## Polar metabolites in human REH leukemia cells after copper chelation with BCS, with or without copper add-back

REH B-cell leukemia cells were cultured for 6-8 days with vehicle, with the copper chelator bathocuproinedisulfonic acid (BCS), or with BCS plus copper(II) chloride. Copper is needed for cytochrome c oxidase, the terminal complex of the mitochondrial respiratory chain, so chelation is expected to affect respiration-dependent metabolism. Polar metabolites were profiled by targeted HILIC LC-MS.

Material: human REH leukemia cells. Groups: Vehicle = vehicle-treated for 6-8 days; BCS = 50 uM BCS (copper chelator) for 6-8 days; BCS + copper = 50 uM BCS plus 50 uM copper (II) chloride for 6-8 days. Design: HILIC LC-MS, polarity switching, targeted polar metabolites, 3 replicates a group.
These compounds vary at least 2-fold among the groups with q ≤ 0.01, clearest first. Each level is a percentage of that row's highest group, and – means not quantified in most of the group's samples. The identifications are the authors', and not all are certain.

| compound | Vehicle | BCS | BCS + copper |
| --- | --- | --- | --- |
| Saccharopine | 79 | 2 | 100 |
| IMP | 5 | 100 | 12 |
| Glycerol 3-phosphate | 21 | 100 | 17 |
| Citric acid | 100 | 22 | 80 |
| Asparagine | 100 | 24 | 95 |
| CMP | 14 | 100 | 22 |
| Hexose phosphate | 31 | 100 | 39 |
| Sedoheptulose 7-phosphate | 30 | 100 | 40 |
| UMP | 24 | 100 | 24 |
| CDP-choline | 46 | 100 | 34 |
| UDP | 44 | 100 | 32 |
| CAR 2:0 | 21 | 100 | 27 |
| CDP | 53 | 100 | 41 |
| Phosphoenolpyruvic acid | 98 | 41 | 100 |

BCS-treated cells show raised IMP, CMP, UMP, UDP and CDP, and lowered citrate and asparagine, with copper add-back bringing most of these back toward vehicle levels. Lower asparagine fits reduced aspartate supply when respiration is impaired. Saccharopine, a lysine-degradation intermediate, is nearly not detected under BCS but is restored by copper.